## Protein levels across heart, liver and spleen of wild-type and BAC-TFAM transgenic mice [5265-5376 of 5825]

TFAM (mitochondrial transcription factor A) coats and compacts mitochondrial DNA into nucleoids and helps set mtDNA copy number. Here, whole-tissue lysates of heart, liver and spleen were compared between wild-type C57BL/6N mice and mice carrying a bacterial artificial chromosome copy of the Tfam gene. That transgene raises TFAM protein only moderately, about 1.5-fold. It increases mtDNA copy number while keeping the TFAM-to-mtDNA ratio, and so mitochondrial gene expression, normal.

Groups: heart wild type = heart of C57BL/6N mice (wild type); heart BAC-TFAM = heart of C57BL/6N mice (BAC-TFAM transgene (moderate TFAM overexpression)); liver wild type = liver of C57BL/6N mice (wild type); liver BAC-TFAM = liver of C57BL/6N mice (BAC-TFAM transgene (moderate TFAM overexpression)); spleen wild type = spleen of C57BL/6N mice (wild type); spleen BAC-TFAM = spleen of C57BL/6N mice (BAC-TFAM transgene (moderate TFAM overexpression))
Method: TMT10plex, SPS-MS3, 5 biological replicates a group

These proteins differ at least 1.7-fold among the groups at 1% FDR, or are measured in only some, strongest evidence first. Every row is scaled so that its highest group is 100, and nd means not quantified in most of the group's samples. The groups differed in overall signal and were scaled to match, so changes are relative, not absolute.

| gene | name | heart wild type | heart BAC-TFAM | liver wild type | liver BAC-TFAM | spleen wild type | spleen BAC-TFAM |
| --- | --- | --- | --- | --- | --- | --- | --- |
| Hnrnpl | Heterogeneous nuclear ribonucleoprotein L | 100 | 85 | 55 | 54 | 86 | 94 |
| Rbbp9 | Serine hydrolase RBBP9 | 59 | 58 | 90 | 100 | 53 | 59 |
| Cmtm4 | CKLF-like MARVEL transmembrane domain-containing protein 4 | nd | nd | 43 | 47 | 97 | 100 |
| Atp9b | Probable phospholipid-transporting ATPase IIB | nd | nd | 96 | 100 | 47 | 56 |
| Paxx | Protein PAXX | 88 | 32 | 69 | 100 | 32 | 33 |
| Gmps | GMP synthase [glutamine-hydrolyzing] | 52 | 56 | 86 | 100 | 69 | 74 |
| Hnrnpc | Heterogeneous nuclear ribonucleoproteins C1/C2 | 80 | 91 | 99 | 100 | 49 | 50 |
| Ctsd | Cathepsin D | 97 | 100 | 55 | 59 | 70 | 58 |
| Chmp3 | Charged multivesicular body protein 3 | 49 | 48 | 100 | 87 | 69 | 75 |
| Ankrd28 | Serine/threonine-protein phosphatase 6 regulatory ankyrin repeat subunit A | 100 | 97 | 58 | 61 | nd | nd |
| Ccdc124 | Coiled-coil domain-containing protein 124 | 45 | 44 | 49 | 37 | 100 | 87 |
| Tlk2 | Serine/threonine-protein kinase tousled-like 2 | 45 | 37 | 48 | 47 | 100 | 90 |
| Bcap31 | B-cell receptor-associated protein 31 | 62 | 57 | 97 | 100 | 52 | 62 |
| Depdc5 | GATOR1 complex protein DEPDC5 | nd | nd | 45 | 48 | 92 | 100 |
| Ppm1f | Protein phosphatase 1F | 89 | 100 | 54 | 60 | 77 | 80 |
| Larp4b | La-related protein 4B | 74 | 73 | 100 | 92 | 64 | 56 |
| Naa35 | N-alpha-acetyltransferase 35, NatC auxiliary subunit | 70 | 80 | 100 | 94 | 40 | 46 |
| Tmem43 | Transmembrane protein 43 | nd | nd | 44 | 56 | 92 | 100 |
| Fndc3a | Fibronectin type-III domain-containing protein 3A | nd | nd | 89 | 100 | 49 | 50 |
| Rbm39 | RNA-binding protein 39 | 97 | 97 | 60 | 57 | 100 | 91 |
| Chmp4b | Charged multivesicular body protein 4b | 76 | 77 | 54 | 55 | 100 | 97 |
| Lix1l | LIX1-like protein | 56 | 56 | nd | nd | 100 | 98 |
| Nemf | Ribosome quality control complex subunit NEMF | 56 | 61 | 82 | 81 | 100 | 95 |
| Asxl2 | Putative Polycomb group protein ASXL2 | nd | nd | 50 | 42 | 100 | 87 |
| Rnf214 | RING finger protein 214 | 84 | 100 | 63 | 63 | 41 | 41 |
| Paxbp1 | PAX3- and PAX7-binding protein 1 | nd | nd | 60 | 57 | 100 | 97 |
| Kng2 | Kininogen 2 | 100 | 83 | 31 | 46 | 56 | 33 |
| Sgpp1 | Sphingosine-1-phosphate phosphatase 1 | nd | nd | 100 | 92 | 46 | 46 |
| Chd4 | Chromodomain-helicase-DNA-binding protein 4 | 42 | 44 | 67 | 70 | 95 | 100 |
| Actr3 | Actin-related protein 3 | 46 | 50 | 66 | 71 | 86 | 100 |
| Rpl12 | Large ribosomal subunit protein uL11 | 82 | 73 | 48 | 41 | 100 | 92 |
| Spin1 | Spindlin-1 | 80 | 85 | 56 | 57 | 92 | 100 |
| Add3 | Gamma-adducin | 98 | 100 | 49 | 50 | 73 | 70 |
| Mrpl27 | Large ribosomal subunit protein bL27m | 100 | 97 | 63 | 50 | 72 | 67 |
| Tada1 | Transcriptional adapter 1 | nd | nd | 47 | 60 | 100 | 92 |
| Mrpl54 | Large ribosomal subunit protein mL54 | 91 | 100 | 51 | 46 | nd | nd |
| Caprin1 | Caprin-1 | 76 | 80 | 100 | 89 | 61 | 54 |
| Ptprb | Receptor-type tyrosine-protein phosphatase beta | 94 | 100 | 52 | 54 | 52 | 55 |
| Znf622 | Cytoplasmic 60S subunit biogenesis factor ZNF622 | nd | nd | 57 | 48 | 94 | 100 |
| Gar1 | H/ACA ribonucleoprotein complex subunit 1 | 79 | 100 | 55 | 54 | 87 | 89 |
| Hdac5 | Histone deacetylase 5 | 73 | 73 | 46 | 40 | 100 | 94 |
| Pdxk | Pyridoxal kinase | 56 | 58 | 100 | 90 | 54 | 51 |
| Tsc2 | Tuberin | 83 | 74 | 49 | 49 | 100 | 97 |
| Mrps21 | Small ribosomal subunit protein bS21m | 100 | 88 | 47 | 45 | nd | nd |
| N4bp2l2 | NEDD4-binding protein 2-like 2 | nd | nd | 57 | 60 | 100 | 100 |
| Atp6v1b2 | V-type proton ATPase subunit B, brain isoform | 100 | 94 | 53 | 64 | 93 | 96 |
| Nup43 | Nucleoporin Nup43 | nd | nd | 51 | 44 | 97 | 100 |
| Strn | Striatin | 56 | 70 | 80 | 81 | 98 | 100 |
| Secisbp2l | Selenocysteine insertion sequence-binding protein 2-like | nd | nd | 100 | 92 | 57 | 51 |
| Cand1 | Cullin-associated NEDD8-dissociated protein 1 | 43 | 49 | 91 | 100 | 53 | 63 |
| Timm17b | Mitochondrial import inner membrane translocase subunit Tim17-B | 67 | 100 | 53 | 59 | 38 | 38 |
| Usp9x | Ubiquitin carboxyl-terminal hydrolase 9X | 91 | 100 | 97 | 93 | 48 | 50 |
| Rpl30 | Large ribosomal subunit protein eL30 | 100 | 76 | 90 | 92 | 49 | 53 |
| Eif3f | Eukaryotic translation initiation factor 3 subunit F | 42 | 49 | 100 | 91 | 59 | 58 |
| Ubxn6 | UBX domain-containing protein 6 | 87 | 76 | 48 | 43 | 100 | 98 |
| Lrrc75a | Leucine-rich repeat-containing protein 75A | 52 | 59 | nd | nd | 93 | 100 |
| Eif4enif1 | Eukaryotic translation initiation factor 4E transporter | 56 | 60 | 47 | 52 | 100 | 84 |
| Stx12 | Syntaxin-12 | 100 | 88 | 58 | 54 | 34 | 41 |
| Mmaa | Methylmalonic aciduria type A homolog, mitochondrial | 99 | 100 | 63 | 57 | nd | nd |
| Arglu1 | Arginine and glutamate-rich protein 1 | 61 | 60 | 56 | 53 | 100 | 90 |
| Mydgf | Myeloid-derived growth factor | nd | nd | 91 | 100 | 53 | 55 |
| Kti12 | Protein KTI12 homolog | 54 | 54 | 75 | 58 | 100 | 94 |
| Znrf2 | E3 ubiquitin-protein ligase ZNRF2 | 100 | 88 | 100 | 76 | 59 | 45 |
| Rps28 | Small ribosomal subunit protein eS28 | 85 | 75 | 54 | 34 | 100 | 85 |
| Ubl5 | Ubiquitin-like protein 5 | 65 | 49 | 59 | 65 | 82 | 100 |
| Gatd1 | Glutamine amidotransferase-like class 1 domain-containing protein 1 | nd | nd | 46 | 51 | 91 | 100 |
| Pex11b | Peroxisomal membrane protein 11B | nd | nd | 100 | 90 | 67 | 52 |
| Nsfl1c | NSFL1 cofactor p47 | 99 | 90 | 55 | 51 | 100 | 95 |
| Col1a1 | Collagen alpha-1(I) chain | 100 | 88 | 49 | 70 | 42 | 51 |
| Bpgm | Bisphosphoglycerate mutase | 57 | 70 | 40 | 55 | 100 | 90 |
| Arf1/Arf3/Arf2 | ADP-ribosylation factor 1 | 35 | 39 | 94 | 100 | 45 | 58 |
| Optn | Optineurin | 100 | 96 | 62 | 52 | 89 | 69 |
| Urod | Uroporphyrinogen decarboxylase | 45 | 49 | 84 | 100 | 64 | 53 |
| Trappc4 | Trafficking protein particle complex subunit 4 | 81 | 100 | 47 | 61 | 55 | 54 |
| Ipo9 | Importin-9 | 46 | 57 | nd | nd | 88 | 100 |
| Cnbp | CCHC-type zinc finger nucleic acid binding protein | 100 | 62 | 55 | 43 | 44 | 49 |
| Rps18 | Small ribosomal subunit protein uS13 | 52 | 47 | 72 | 54 | 100 | 98 |
| Bola2 | BolA-like protein 2 | 99 | 90 | 53 | 51 | 100 | 87 |
| Notch2 | Neurogenic locus notch homolog protein 2 | nd | nd | 85 | 100 | 50 | 62 |
| Mterf4 | Transcription termination factor 4, mitochondrial | 53 | 49 | 100 | 95 | nd | nd |
| Ddx41 | Probable ATP-dependent RNA helicase DDX41 | nd | nd | 63 | 61 | 97 | 100 |
| Ptpn14 | Tyrosine-protein phosphatase non-receptor type 14 | 99 | 100 | nd | nd | 59 | 48 |
| Sec24c | SEC24 homolog C, COPII coat complex component | 57 | 64 | 98 | 100 | 83 | 82 |
| Vac14 | Protein VAC14 homolog | 61 | 55 | 66 | 65 | 100 | 100 |
| Psmd12 | 26S proteasome non-ATPase regulatory subunit 12 | 63 | 77 | 83 | 100 | 40 | 40 |
| Rtn4 | Reticulon-4 | 90 | 100 | 50 | 43 | 75 | 81 |
| Plin1 | Perilipin-1 | 43 | 30 | nd | nd | 63 | 100 |
| Cpox | Oxygen-dependent coproporphyrinogen-III oxidase, mitochondrial | 54 | 59 | 100 | 89 | 63 | 41 |
| Tapbpl | Tapasin-related protein | nd | nd | 55 | 59 | 93 | 100 |
| Timm8b | Mitochondrial import inner membrane translocase subunit Tim8 B | 100 | 86 | 61 | 46 | 62 | 49 |
| Arhgef10l | Rho guanine nucleotide exchange factor 10-like protein | 56 | 55 | 100 | 95 | nd | nd |
| Ogt | UDP-N-acetylglucosamine--peptide N-acetylglucosaminyltransferase 110 kDa subunit | 69 | 100 | 47 | 49 | 96 | 90 |
| Dnajb2 | DnaJ homolog subfamily B member 2 | 50 | 52 | 96 | 100 | nd | nd |
| Ppib | Peptidyl-prolyl cis-trans isomerase B | 81 | 100 | 91 | 87 | 45 | 47 |
| Ccdc6 | Coiled-coil domain-containing protein 6 | 55 | 55 | 62 | 54 | 100 | 91 |
| Rps19 | Small ribosomal subunit protein eS19 | 61 | 57 | 100 | 80 | 52 | 42 |
| Txn | Thioredoxin | 76 | 80 | 91 | 100 | 40 | 49 |
| C1qtnf1 | Complement C1q tumor necrosis factor-related protein 1 | nd | nd | 100 | 91 | 34 | 35 |
| Ube2v2 | Ubiquitin-conjugating enzyme E2 variant 2 | 57 | 59 | 76 | 74 | 100 | 93 |
| Emd | Emerin | 60 | 57 | 52 | 69 | 99 | 100 |
| Snrnp27 | U4/U6.U5 small nuclear ribonucleoprotein 27 kDa protein | nd | nd | 55 | 47 | 94 | 100 |
| Fmod | Fibromodulin | 100 | 83 | nd | nd | 59 | 48 |
| Igfals | Insulin-like growth factor-binding protein complex acid labile subunit | 39 | 41 | 100 | 96 | nd | nd |
| Ctsl | Procathepsin L | 53 | 55 | 100 | 97 | 73 | 84 |
| Nono | Non-POU domain-containing octamer-binding protein | 61 | 54 | 75 | 70 | 95 | 100 |
| Napsa | Napsin-A | nd | nd | 55 | 46 | 93 | 100 |
| Ddhd2 | Triacylglycerol hydrolase DDHD2 | 78 | 100 | 69 | 77 | 36 | 36 |
| Mvb12a | Multivesicular body subunit 12A | 71 | 56 | 100 | 96 | 45 | 46 |
| Ilk | Scaffold protein ILK | 97 | 100 | 53 | 58 | 55 | 61 |
| Irf2bp2 | Interferon regulatory factor 2-binding protein 2 | 83 | 82 | 63 | 54 | 100 | 98 |
| Snap29 | Synaptosomal-associated protein 29 | 70 | 68 | 58 | 54 | 100 | 96 |
| Macf1 |  | 99 | 100 | 62 | 58 | 65 | 61 |